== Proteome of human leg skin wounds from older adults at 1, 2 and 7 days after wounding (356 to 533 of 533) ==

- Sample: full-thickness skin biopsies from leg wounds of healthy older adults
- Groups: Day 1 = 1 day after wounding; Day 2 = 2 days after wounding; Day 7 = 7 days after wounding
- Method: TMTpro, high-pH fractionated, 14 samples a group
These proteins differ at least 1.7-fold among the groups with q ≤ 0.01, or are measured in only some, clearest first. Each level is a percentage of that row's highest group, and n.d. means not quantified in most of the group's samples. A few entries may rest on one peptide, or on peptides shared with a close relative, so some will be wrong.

symbol	protein	Day 1	Day 2	Day 7
DPY30	Protein dpy-30 homolog	100	45	71
PIP	Prolactin-inducible protein	100	43	34
SPRR1A	Cornifin-A	49	49	100
PLIN4	Perilipin-4	35	100	46
MPP1	55 kDa erythrocyte membrane protein	57	100	97
PEA15	Astrocytic phosphoprotein PEA-15	100	57	58
CPN2	Carboxypeptidase N subunit 2	53	96	100
SYNE2	Nesprin-2	57	100	75
COX7C	Cytochrome c oxidase subunit 7C, mitochondrial	53	100	80
SERPINB2	Plasminogen activator inhibitor 2	57	77	100
PCBD1	Pterin-4-alpha-carbinolamine dehydratase	100	79	55
LAMB2	Laminin subunit beta-2	54	100	59
MIEN1	Migration and invasion enhancer 1	100	56	56
PCOLCE	Procollagen C-endopeptidase enhancer 1	100	53	56
MYO1F	Unconventional myosin-If	56	100	93
ALAD	Delta-aminolevulinic acid dehydratase	52	100	84
LYN	Tyrosine-protein kinase Lyn	49	100	83
TNS1	Tensin-1	100	99	56
LAMB1	Laminin subunit beta-1	57	100	91
GNG2	Guanine nucleotide-binding protein G(I)/G(S)/G(O) subunit gamma-2	51	100	55
PLEK	Pleckstrin	44	100	72
CCN1	CCN family member 1	51	100	61
SYCP2	Synaptonemal complex protein 2	100	95	49
PRKAR2B	cAMP-dependent protein kinase type II-beta regulatory subunit	58	100	45
APOBR	Apolipoprotein B receptor	57	100	77
HTRA1	Serine protease HTRA1	100	63	49
CDSN	Corneodesmosin	100	53	62
UBAC1	Ubiquitin-associated domain-containing protein 1	43	100	82
CYBRD1	Plasma membrane ascorbate-dependent reductase CYBRD1	100	83	53
PIP4K2A	Phosphatidylinositol 5-phosphate 4-kinase type-2 alpha	56	100	96
IAH1	Isoamyl acetate-hydrolyzing esterase 1 homolog	100	65	54
SF3A2	Splicing factor 3A subunit 2	100	53	55
MYL9	Myosin regulatory light polypeptide 9	100	58	49
SARNP	SAP domain-containing ribonucleoprotein	100	54	63
GSTO1	Glutathione S-transferase omega-1	57	94	100
CAPG	Macrophage-capping protein	100	57	73
PYCARD	Apoptosis-associated speck-like protein containing a CARD	100	57	91
NPM1	Nucleophosmin	100	56	81
CFL1	Cofilin-1	100	53	87
CPNE3	Copine-3	55	100	66
NUDT19	Acyl-coenzyme A diphosphatase NUDT19	48	100	74
TCEA1	Transcription elongation factor A protein 1	100	46	55
AOC3	Amine oxidase [copper-containing] 3	47	100	48
CTSB	Cathepsin B	58	52	100
ETFA	Electron transfer flavoprotein subunit alpha, mitochondrial	100	52	66
CNBP	CCHC-type zinc finger nucleic acid binding protein	100	53	54
SBSN	Suprabasin	100	56	53
LDHB	L-lactate dehydrogenase B chain	54	100	84
CAPS	Calcyphosin	100	75	54
CASP14	Caspase-14	100	61	56
PLOD3	Multifunctional procollagen lysine hydroxylase and glycosyltransferase LH3	50	69	100
CRLF3	Cytokine receptor-like factor 3	53	100	82
RAC2	Ras-related C3 botulinum toxin substrate 2	53	57	100
AKR1C3	Aldo-keto reductase family 1 member C3	100	50	60
IFI30	Gamma-interferon-inducible lysosomal thiol reductase	55	63	100
PURA	Transcriptional activator protein Pur-alpha	100	58	59
CTBS	Di-N-acetylchitobiase	100	52	60
POLR2C	DNA-directed RNA polymerase II subunit RPB3	50	94	100
SYK	Tyrosine-protein kinase SYK	50	100	99
CD55	Complement decay-accelerating factor	73	100	52
QDPR	Dihydropteridine reductase	100	53	49
CIAPIN1	Anamorsin	100	47	80
NRBP1	Nuclear receptor-binding protein	52	92	100
C3	Complement C3	56	85	100
PPP1R2	Protein phosphatase inhibitor 2	100	58	54
EEF1D	Elongation factor 1-delta	91	56	100
HBG2	Hemoglobin subunit gamma-2	46	100	95
HMGB2	High mobility group protein B2	53	100	91
EPHX1	Epoxide hydrolase 1	53	100	50
MAOA	Amine oxidase [flavin-containing] A	51	100	61
GLB1	Beta-galactosidase	49	100	89
CYCS	Cytochrome c	100	54	66
S100A10	Protein S100-A10	100	62	53
FUS	RNA-binding protein FUS	100	47	65
SERPINA3	Alpha-1-antichymotrypsin	68	49	100
COMP	Cartilage oligomeric matrix protein	100	64	50
TRIP10	Cdc42-interacting protein 4	100	67	54
CRTAC1	Cartilage acidic protein 1	51	100	68
DYNLL1	Dynein light chain 1, cytoplasmic	100	57	83
TNPO1	Transportin-1	55	100	76
RPSA	Small ribosomal subunit protein uS2	100	54	82
LPCAT2	Lysophosphatidylcholine acyltransferase 2	49	100	74
LAMC1	Laminin subunit gamma-1	57	100	66
FAM180B	Protein FAM180B	100	86	54
KCNAB2	Voltage-gated potassium channel subunit beta-2	54	100	97
RFTN1	Raftlin	100	61	49
TYMP	Thymidine phosphorylase	57	55	100
HMGN2	Non-histone chromosomal protein HMG-17	100	64	54
RRAS	Ras-related protein R-Ras	63	100	51
BIN1	Myc box-dependent-interacting protein 1	100	69	56
FMNL1	Formin-like protein 1	58	100	82
RPL28	Large ribosomal subunit protein eL28	100	55	94
PTX3	Pentraxin-related protein PTX3	54	100	64
PODN	Podocan	100	68	57
AQP1	Aquaporin-1	81	100	55
PADI2	Protein-arginine deiminase type-2	55	100	68
ATP6V0D1	V-type proton ATPase subunit d 1	58	94	100
KGD4	Alpha-ketoglutarate dehydrogenase component 4	100	80	57
GP1BA	Platelet glycoprotein Ib alpha chain	52	100	67
ISYNA1	Inositol-3-phosphate synthase 1	100	86	55
FBN1	Fibrillin-1	100	83	49
LRRC59	Leucine-rich repeat-containing protein 59	57	67	100
LYZ	Lysozyme C	49	100	72
WFDC12	WAP four-disulfide core domain protein 12	100	49	68
LGMN	Legumain	86	50	100
CYC1	Cytochrome c1, heme protein, mitochondrial	58	100	62
CBX1	Chromobox protein homolog 1	100	65	51
NCEH1	Neutral cholesterol ester hydrolase 1	56	79	100
NRP1	Neuropilin-1	57	100	66
ARHGDIB	Rho GDP-dissociation inhibitor 2	55	100	76
WASF2	Actin-binding protein WASF2	100	50	57
TNS2	Tensin-2	100	80	52
C4A	Complement C4-A	47	85	100
CD151	CD151 antigen	55	100	59
ELMO2	Engulfment and cell motility protein 2	56	100	83
RAI14	Ankycorbin	55	100	88
AP3M1	AP-3 complex subunit mu-1	55	100	73
CRABP2	Cellular retinoic acid-binding protein 2	100	53	87
C1orf198	Uncharacterized protein C1orf198	100	82	47
RPL23A	Large ribosomal subunit protein uL23	98	57	100
F11R	Junctional adhesion molecule A	54	100	73
ATP1B1	Sodium/potassium-transporting ATPase subunit beta-1	100	59	48
SNCA	Alpha-synuclein	53	100	94
CFAP20	Cilia- and flagella-associated protein 20	100	50	84
RPL8	Large ribosomal subunit protein uL2	100	56	98
RPL10	Large ribosomal subunit protein uL16	73	56	100
THY1	Thy-1 membrane glycoprotein	57	99	100
ITGA1	Integrin alpha-1	70	100	54
PDLIM2	PDZ and LIM domain protein 2	100	74	57
CD2BP2	CD2 antigen cytoplasmic tail-binding protein 2	100	50	68
EPN2	Epsin-2	100	52	55
CRISPLD2	Cysteine-rich secretory protein LCCL domain-containing 2	56	100	68
PDLIM7	PDZ and LIM domain protein 7	100	67	57
COA6	Cytochrome c oxidase assembly factor 6 homolog	100	65	53
RPL35A	Large ribosomal subunit protein eL33	100	55	90
SFRP1	Secreted frizzled-related protein 1	100	63	54
ATP5MC1	ATP synthase F(0) complex subunit C1, mitochondrial	80	100	47
CARM1	Histone-arginine methyltransferase CARM1	56	100	96
BLVRB	Flavin reductase (NADPH)	57	99	100
PRNP	Major prion protein	100	73	56
BID	BH3-interacting domain death agonist	56	100	93
IGHM	Immunoglobulin heavy constant mu	52	75	100
BST1	ADP-ribosyl cyclase/cyclic ADP-ribose hydrolase 2	57	100	63
HDGFL2	Hepatoma-derived growth factor-related protein 2	100	70	56
CPN1	Carboxypeptidase N catalytic chain	57	100	96
CYB5A	Cytochrome b5	58	100	55
LTBP4	Latent-transforming growth factor beta-binding protein 4	100	78	53
EEF1B2	Elongation factor 1-beta	99	58	100
PDLIM3	PDZ and LIM domain protein 3	100	66	54
CSTB	Cystatin-B	94	55	100
NT5C2	Cytosolic purine 5'-nucleotidase	56	100	89
TGFB1I1	Transforming growth factor beta-1-induced transcript 1 protein	100	64	54
ADH1B	All-trans-retinol dehydrogenase [NAD(+)] ADH1B	100	88	55
BGN	Biglycan	100	57	56
RPS26	Small ribosomal subunit protein eS26	100	52	66
LORICRIN	Loricrin	80	100	53
RPS2	Small ribosomal subunit protein uS5	70	56	100
PPBP	Platelet basic protein	58	100	84
LIMS2	LIM and senescent cell antigen-like-containing domain protein 2	100	83	56
ACTBL2	Beta-actin-like protein 2	72	50	100
SERPINH1	Serpin H1	65	58	100
NQO1	NAD(P)H dehydrogenase [quinone] 1	50	100	57
RTN3	Reticulon-3	56	100	67
RPS28	Small ribosomal subunit protein eS28	88	54	100
NEBL	Nebulette	100	66	57
CAV1	Caveolin-1	54	100	50
NDUFS5	NADH dehydrogenase [ubiquinone] iron-sulfur protein 5	53	100	78
RPS19	Small ribosomal subunit protein eS19	87	56	100
C9orf40	Uncharacterized protein C9orf40	56	100	65
PLIN2	Perilipin-2	55	66	100
BCAP31	B-cell receptor-associated protein 31	56	100	76
PGM5	Phosphoglucomutase-like protein 5	100	77	53
COL5A1	Collagen alpha-1(V) chain	100	56	66
KRTDAP	Keratinocyte differentiation-associated protein	57	64	100
CD63	CD63 antigen	55	100	76
H2BC18	Histone H2B type 2-F	100	64	57
CNRIP1	CB1 cannabinoid receptor-interacting protein 1	100	57	77
COX5A	Cytochrome c oxidase subunit 5A, mitochondrial	100	57	75